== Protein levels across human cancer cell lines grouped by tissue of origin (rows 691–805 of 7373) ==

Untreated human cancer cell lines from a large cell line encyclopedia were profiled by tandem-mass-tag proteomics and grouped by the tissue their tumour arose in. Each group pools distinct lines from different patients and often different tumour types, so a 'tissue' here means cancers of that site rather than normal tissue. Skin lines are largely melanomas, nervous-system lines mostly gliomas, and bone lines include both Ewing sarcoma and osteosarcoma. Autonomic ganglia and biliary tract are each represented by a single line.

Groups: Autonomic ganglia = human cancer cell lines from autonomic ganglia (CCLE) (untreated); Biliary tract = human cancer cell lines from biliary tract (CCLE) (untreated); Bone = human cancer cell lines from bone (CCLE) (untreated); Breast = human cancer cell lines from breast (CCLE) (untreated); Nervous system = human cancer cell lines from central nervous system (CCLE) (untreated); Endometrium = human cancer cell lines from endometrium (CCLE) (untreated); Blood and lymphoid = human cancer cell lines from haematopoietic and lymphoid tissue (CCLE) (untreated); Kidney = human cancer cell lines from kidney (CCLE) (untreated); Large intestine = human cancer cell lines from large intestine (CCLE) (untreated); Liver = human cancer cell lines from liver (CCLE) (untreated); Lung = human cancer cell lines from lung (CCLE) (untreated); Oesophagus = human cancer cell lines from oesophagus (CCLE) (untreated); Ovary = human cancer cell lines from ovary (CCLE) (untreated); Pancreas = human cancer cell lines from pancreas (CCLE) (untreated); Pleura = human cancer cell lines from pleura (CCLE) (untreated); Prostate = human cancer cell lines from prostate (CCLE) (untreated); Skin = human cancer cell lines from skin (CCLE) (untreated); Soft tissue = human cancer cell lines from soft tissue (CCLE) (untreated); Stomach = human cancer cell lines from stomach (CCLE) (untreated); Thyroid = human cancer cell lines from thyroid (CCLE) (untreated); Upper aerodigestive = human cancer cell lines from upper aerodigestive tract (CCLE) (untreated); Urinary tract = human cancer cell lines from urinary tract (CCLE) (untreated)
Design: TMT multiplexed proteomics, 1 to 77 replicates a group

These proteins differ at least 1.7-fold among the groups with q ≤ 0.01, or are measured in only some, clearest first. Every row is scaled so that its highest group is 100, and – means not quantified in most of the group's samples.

Gene name	Protein	Autonomic ganglia	Biliary tract	Bone	Breast	Nervous system	Endometrium	Blood and lymphoid	Kidney	Large intestine	Liver	Lung	Oesophagus	Ovary	Pancreas	Pleura	Prostate	Skin	Soft tissue	Stomach	Thyroid	Upper aerodigestive	Urinary tract
KLC3	Kinesin light chain 3	–	57	16	76	17	100	14	35	27	23	29	86	31	35	20	90	18	13	27	28	51	35
PLOD3	Multifunctional procollagen lysine hydroxylase and glycosyltransferase LH3	57	60	67	50	100	51	24	63	37	53	44	48	37	46	47	40	83	70	43	81	51	57
ACTN1	Alpha-actinin-1	19	76	22	28	47	28	13	45	27	24	26	27	40	34	38	14	29	30	28	100	38	25
PIN1	Peptidyl-prolyl cis-trans isomerase NIMA-interacting 1	51	17	47	42	36	32	100	31	40	35	41	27	35	31	31	49	46	36	35	41	27	40
GMNN	Geminin	32	24	29	42	19	37	100	29	41	38	38	36	27	30	11	40	41	26	31	17	28	45
ASAP2	Arf-GAP with SH3 domain, ANK repeat and PH domain-containing protein 2	36	42	31	42	49	43	17	58	47	29	39	38	37	54	100	51	44	44	61	68	38	38
SFN	14-3-3 protein sigma	19	31	19	44	18	38	21	37	62	24	41	82	51	56	27	40	19	24	38	50	100	51
PLEKHA1	Pleckstrin homology domain-containing family A member 1	61	43	48	47	32	100	23	73	77	49	44	67	63	61	27	69	44	44	75	34	54	44
NECTIN4	Nectin-4	–	–	9	60	9	8	7	10	28	11	12	100	11	16	5	30	9	6	14	9	67	28
ANO6	Anoctamin-6	37	100	36	26	46	14	25	69	39	54	41	31	27	46	51	19	33	37	40	60	61	48
SERF2	Small EDRK-rich factor 2	43	36	15	48	31	31	100	57	54	42	44	31	40	38	33	63	40	46	41	38	26	41
GALNT3	Polypeptide N-acetylgalactosaminyltransferase 3	42	19	15	69	11	40	16	15	66	13	29	71	55	52	13	66	16	13	62	54	100	30
UBE2L3	Ubiquitin-conjugating enzyme E2 L3	54	17	28	34	21	29	100	43	37	35	32	30	31	28	28	35	41	33	37	22	27	31
IRS2	Insulin receptor substrate 2	26	–	100	17	19	11	21	86	31	25	24	22	22	28	26	45	39	9	18	21	19	22
UBE2NL	Putative ubiquitin-conjugating enzyme E2 N-like	67	19	35	43	30	45	100	42	57	40	50	36	39	42	38	48	57	36	52	35	35	45
CADM4	Cell adhesion molecule 4	30	100	51	20	25	52	7	11	19	27	16	31	21	20	11	25	20	13	24	7	19	25
HMGN1	Non-histone chromosomal protein HMG-14	50	20	57	59	22	51	100	44	46	35	39	43	47	47	21	67	33	27	50	23	42	50
ABLIM3	Actin-binding LIM protein 3	12	53	10	13	50	10	8	63	12	21	21	15	13	38	100	29	21	6	29	30	25	20
VAT1	Synaptic vesicle membrane protein VAT-1 homolog	68	96	15	31	31	25	25	53	22	41	32	16	25	32	81	22	100	28	27	47	14	34
PSD4	PH and SEC7 domain-containing protein 4	–	21	17	–	16	14	100	10	–	–	–	–	–	31	–	19	–	7	–	20	–	–
LZIC	Protein LZIC	32	19	54	37	35	32	100	28	44	34	35	30	32	30	24	42	50	32	58	30	27	33
DOK2	Docking protein 2	–	–	6	–	7	7	100	–	–	–	–	–	–	–	7	–	–	7	–	–	–	–
EFEMP1	EGF-containing fibulin-like extracellular matrix protein 1	8	13	18	42	87	10	11	13	9	18	24	28	18	22	79	16	10	9	9	55	100	35
SP1	Transcription factor Sp1	46	19	55	48	29	54	100	39	53	40	50	50	52	47	22	43	37	40	44	19	57	57
PHLDB2	Pleckstrin homology-like domain family B member 2	19	59	63	29	51	30	10	63	24	55	38	51	45	40	55	28	27	20	18	100	53	75
KIAA1217	Sickle tail protein homolog	17	20	39	74	54	62	13	41	44	43	28	100	66	54	39	70	21	30	46	28	78	31
FRMD6	FERM domain-containing protein 6	–	–	23	16	25	12	7	15	8	13	15	26	12	18	77	17	25	7	13	100	31	23
HK1		46	35	39	52	100	30	22	47	25	13	36	31	42	37	96	39	52	44	29	78	59	40
DPY19L1	Protein C-mannosyl-transferase DPY19L1	27	100	29	18	59	23	14	39	23	28	38	21	29	26	22	14	35	22	31	48	23	25
ITM2B	Integral membrane protein 2B	16	27	21	28	46	37	13	100	28	30	19	31	28	40	25	22	22	28	24	28	51	26
AKAP12	A-kinase anchor protein 12	32	18	38	10	86	30	9	47	9	19	22	24	60	37	23	24	67	41	8	100	23	49
LSAMP	Limbic system-associated membrane protein	32	100	66	6	28	5	5	7	6	8	7	8	9	6	4	5	18	6	5	46	6	7
FAT1	Protocadherin Fat 1	24	66	58	37	89	63	18	98	90	43	39	67	60	61	43	27	43	91	100	49	57	58
SGCD	Delta-sarcoglycan	11	–	8	9	41	–	10	9	–	8	–	9	8	–	37	–	100	11	–	16	–	–
ITPR3	Inositol 1,4,5-trisphosphate-gated calcium channel ITPR3	22	97	31	56	75	56	18	68	66	42	59	56	56	100	66	43	62	43	60	90	76	56
PRKCD	Protein kinase C delta type	23	50	19	65	45	42	85	43	59	54	37	35	38	46	79	58	100	40	54	44	47	44
TCF3	Transcription factor E2-alpha	58	17	61	33	28	31	100	25	41	27	34	40	35	33	22	40	35	50	35	17	29	48
SH2D4A	SH2 domain-containing protein 4A	40	31	11	38	39	35	13	51	50	42	45	48	55	40	100	47	17	9	51	82	30	44
SHROOM2	Protein Shroom2	15	38	16	25	12	100	8	20	12	24	16	24	36	17	36	64	40	17	11	10	19	20
GLCCI1	Glucocorticoid-induced transcript 1 protein	37	15	16	29	22	22	100	22	19	24	27	16	21	17	13	22	38	24	22	19	14	29
HNRNPD	Heterogeneous nuclear ribonucleoprotein D0	78	33	51	38	26	42	100	28	42	40	46	43	36	47	31	48	35	43	38	21	44	56
CCDC124	Coiled-coil domain-containing protein 124	50	27	33	49	43	43	100	41	48	39	44	34	42	34	36	52	48	36	40	38	29	39
MBOAT2	Membrane-bound glycerophospholipid O-acyltransferase 2	22	39	32	34	35	20	12	24	25	15	29	38	20	36	100	50	20	26	18	57	63	37
NCAM1	Neural cell adhesion molecule 1	8	3	31	4	33	6	4	10	4	6	4	5	20	4	57	5	8	13	4	100	4	5
EXPH5	Exophilin-5	15	–	13	35	13	34	10	10	57	–	30	100	33	30	–	34	12	11	29	21	33	51
MBNL1	Muscleblind-like protein 1	39	40	43	41	38	43	100	48	56	36	49	50	42	47	41	58	49	28	57	37	46	54
CD79B	B-cell antigen receptor complex-associated protein beta chain	1	–	9	–	7	8	100	–	–	–	–	–	–	11	12	–	–	6	–	6	–	13
DNAJC9	DnaJ homolog subfamily C member 9	49	33	35	38	27	37	100	36	55	39	41	38	34	43	29	42	31	28	36	32	27	33
ACSL5	Long-chain-fatty-acid--CoA ligase 5	11	16	15	20	21	15	28	26	100	29	21	18	22	52	20	25	23	11	71	22	26	24
CTTNBP2NL	CTTNBP2 N-terminal-like protein	100	86	87	56	91	68	24	77	69	59	61	61	73	63	85	64	59	100	72	91	56	77
REL	Proto-oncogene c-Rel	38	28	49	49	33	40	100	39	51	44	42	56	40	42	49	41	38	36	40	26	57	29
RNASEH2B	Ribonuclease H2 subunit B	38	–	44	35	30	28	100	42	57	42	43	37	40	39	37	32	51	35	49	45	42	45
BOLA2	BolA-like protein 2	55	14	29	37	21	27	100	32	37	29	37	28	33	22	17	38	42	25	39	21	23	27
ARHGAP27	Rho GTPase-activating protein 27	24	70	25	64	27	44	100	79	97	35	47	48	51	92	40	38	31	37	82	23	56	43
KCT2	Keratinocyte-associated transmembrane protein 2	43	45	63	74	100	84	18	68	37	64	55	63	62	88	35	98	58	74	65	45	92	54
HEG1	Protein HEG homolog 1	75	40	52	20	74	23	11	23	17	32	24	35	60	19	100	14	30	30	14	38	37	44
LGALS9C	Galectin-9C	13	100	12	22	16	9	68	–	50	7	15	24	15	64	5	10	–	9	32	9	24	17
CYP27A1	Sterol 26-hydroxylase, mitochondrial	18	16	19	18	25	14	15	16	17	62	14	14	14	22	34	22	100	18	15	32	17	12
RHOF	Rho-related GTP-binding protein RhoF	30	89	21	35	12	63	51	69	81	40	68	47	86	100	48	89	21	30	67	63	41	50
ERBB2	Receptor tyrosine-protein kinase erbB-2	22	62	48	81	55	81	20	45	66	65	41	57	63	73	46	100	37	44	77	43	52	46
GLDC	Glycine dehydrogenase (decarboxylating), mitochondrial	10	74	13	12	12	27	13	28	11	100	14	8	66	10	15	24	11	17	9	6	10	23
SNX33	Sorting nexin-33	36	40	21	39	62	29	18	66	35	55	38	41	37	41	84	36	41	53	42	100	53	61
CARD10	Caspase recruitment domain-containing protein 10	–	–	14	23	18	23	13	100	25	–	21	24	23	28	19	20	13	22	27	21	36	27
LYPLA2	Acyl-protein thioesterase 2	68	29	32	43	28	33	100	37	54	38	36	33	33	40	37	33	51	28	55	31	28	38
LDAH	Lipid droplet-associated hydrolase	100	92	70	42	46	24	82	45	68	56	67	45	43	60	65	16	59	59	43	39	56	75
DYNC1LI2	Cytoplasmic dynein 1 light intermediate chain 2	84	52	58	51	55	45	24	70	40	42	50	39	41	53	100	45	52	68	48	83	46	49
SEPTIN5	Septin-5	23	16	100	21	31	15	10	16	9	13	16	14	16	14	28	31	25	27	7	4	11	11
VAMP5	Vesicle-associated membrane protein 5	–	6	15	10	91	6	11	34	–	27	11	9	11	38	100	5	23	13	16	3	37	16
CNRIP1	CB1 cannabinoid receptor-interacting protein 1	100	8	24	7	70	4	7	9	7	8	11	5	10	5	86	8	25	32	6	40	11	14
DDAH1	N(G),N(G)-dimethylarginine dimethylaminohydrolase 1	59	47	54	49	36	94	17	50	95	39	44	29	43	52	61	100	21	30	72	58	23	35
TACC3	Transforming acidic coiled-coil-containing protein 3	41	21	43	38	27	48	100	27	32	39	39	33	31	32	16	42	30	28	27	19	23	39
CD109	CD109 antigen	9	8	26	13	56	9	9	51	10	14	21	50	29	34	24	15	33	14	13	100	37	22
DHFR2	Dihydrofolate reductase 2, mitochondrial	31	16	39	38	31	39	100	34	49	31	36	30	33	41	18	48	38	55	31	8	31	44
SYF2	Pre-mRNA-splicing factor SYF2	47	35	42	44	31	46	100	37	51	44	45	49	49	49	33	45	43	42	49	22	53	50
ITGB1	Integrin beta-1	100	73	31	38	75	56	18	69	33	49	54	47	60	67	76	29	37	50	40	84	52	69
PGK1	Phosphoglycerate kinase 1	54	21	43	58	47	36	100	63	48	38	46	36	47	32	45	56	69	35	56	42	36	39
NT5DC3	5'-nucleotidase domain-containing protein 3	20	100	32	28	38	32	16	33	41	37	34	27	29	44	36	36	58	29	31	51	23	41
TUBA4A	Tubulin alpha-4A chain	13	55	30	31	32	23	62	100	56	36	47	50	15	34	19	45	9	33	36	26	50	24
TRIO	Triple functional domain protein	30	34	15	21	33	16	12	43	18	19	22	23	19	22	100	12	20	29	18	48	21	25
PSEN2	Presenilin-2	40	100	22	41	52	28	14	24	30	30	36	29	24	48	58	80	68	40	51	17	–	22
TUBB4A	Tubulin beta-4A chain	10	–	100	20	15	31	55	19	13	25	27	17	22	10	27	90	74	23	9	7	13	16
EPB41L3	Band 4.1-like protein 3	91	9	26	11	17	10	23	28	13	9	15	10	13	10	15	19	70	15	12	100	9	10
Mgu	Uroporphyrinogen-III synthase	37	35	34	43	34	29	100	48	48	30	38	25	36	32	37	47	43	52	32	24	18	33
CALU	Calumenin	58	28	60	38	100	49	27	58	25	48	45	35	36	40	51	42	98	43	35	60	41	53
CYBA	Cytochrome b-245 light chain	8	90	16	35	12	53	38	100	39	26	26	32	52	69	20	10	25	25	58	67	61	22
UBE2L6	Ubiquitin/ISG15-conjugating enzyme E2 L6	59	21	16	37	30	14	100	31	16	27	26	20	27	29	47	20	29	27	21	33	31	29
TWF1	Twinfilin-1	43	100	50	53	74	58	25	87	78	48	54	55	65	56	94	55	60	55	63	78	46	58
TOM1L2	TOM1-like protein 2	26	75	36	68	100	46	24	60	53	47	46	81	47	58	81	69	60	71	55	82	65	50
BLNK	B-cell linker protein	3	7	4	–	4	4	100	–	9	–	–	–	–	5	4	9	–	5	–	4	–	9
SHROOM3	Protein Shroom3	34	38	33	51	28	100	17	31	58	35	33	44	75	47	24	52	19	32	63	19	30	27
NEFL	Neurofilament light polypeptide	21	–	20	10	18	12	10	100	11	9	10	11	12	9	8	28	42	11	9	14	14	10
PRSS23	Serine protease 23	–	42	14	20	100	15	7	24	18	26	21	20	23	24	11	21	20	47	25	49	24	22
PARD3	Partitioning defective 3 homolog	100	88	75	51	41	80	21	87	46	62	52	58	81	59	45	58	37	56	47	50	55	65
TRPS1	Zinc finger transcription factor Trps1	9	70	49	100	59	36	14	22	17	18	27	36	50	28	19	43	27	10	19	31	38	21
IGF2BP1	Insulin-like growth factor 2 mRNA-binding protein 1	7	18	81	9	10	8	22	10	9	100	28	29	14	10	28	8	18	72	13	18	23	27
CA12	Carbonic anhydrase 12	8	3	8	15	19	12	5	100	6	13	7	6	7	8	17	13	5	5	7	41	10	7
ARMC9	LisH domain-containing protein ARMC9	83	41	25	32	60	35	23	53	28	24	31	23	32	31	61	25	100	98	29	60	31	33
PFN1	Profilin-1	27	31	24	35	31	26	100	45	40	32	36	23	26	23	35	36	40	35	43	41	28	35
ACAP1	Arf-GAP with coiled-coil, ANK repeat and PH domain-containing protein 1	19	32	15	–	15	16	100	21	17	–	27	23	16	16	14	14	–	16	31	18	12	16
PSMB10	Proteasome subunit beta type-10	14	25	12	36	39	17	100	95	39	20	28	16	18	39	34	12	18	15	39	30	69	51
CZIB	CXXC motif containing zinc binding protein	51	23	43	44	34	28	100	46	44	35	41	31	36	37	37	41	48	46	59	44	26	41
KCTD12	BTB/POZ domain-containing protein KCTD12	100	8	6	5	21	3	7	16	4	6	8	14	12	5	20	6	12	6	6	72	25	12
UACA	Uveal autoantigen with coiled-coil domains and ankyrin repeats	75	66	64	47	84	55	24	88	63	44	51	79	56	100	42	61	63	96	92	42	73	79
INA	Alpha-internexin	100	13	43	10	10	19	8	8	8	9	13	8	22	7	7	5	9	50	6	7	10	11
SLC12A2	Solute carrier family 12 member 2	17	51	20	34	49	34	21	22	100	26	26	44	34	36	18	45	34	32	59	34	43	40
TRIOBP	TRIO and F-actin-binding protein	35	75	58	50	85	69	26	100	52	63	51	63	77	76	68	53	67	49	53	70	63	74
MAGED2	Melanoma-associated antigen D2	30	23	33	46	56	29	28	68	30	28	34	17	37	22	57	33	75	53	31	100	19	26
MRC2	C-type mannose receptor 2	100	11	58	10	89	26	9	42	7	14	17	10	19	13	50	6	15	30	6	69	13	12
CD63	CD63 antigen	58	21	30	34	78	23	22	48	33	25	31	24	34	52	100	33	92	25	37	45	40	29
LGALS3	Galectin-3	16	12	13	32	43	14	12	23	100	20	23	34	29	56	31	10	99	19	41	35	28	16
SUOX	Sulfite oxidase, mitochondrial	73	31	33	47	68	100	15	29	34	68	47	40	70	39	63	87	40	71	24	48	32	51
SPECC1	Cytospin-B	9	100	21	36	75	38	20	43	21	39	34	52	36	38	19	31	22	11	29	30	47	29
DTNBP1	Dysbindin	48	33	44	40	38	42	100	46	58	38	43	35	38	34	35	37	43	30	54	27	24	39
FERMT1	Fermitin family homolog 1	19	–	29	23	21	21	22	18	79	27	33	52	18	48	100	27	17	30	65	53	76	43
MCAM	Cell surface glycoprotein MUC18	10	71	23	13	36	22	8	9	8	19	16	10	25	8	37	20	100	39	6	32	17	8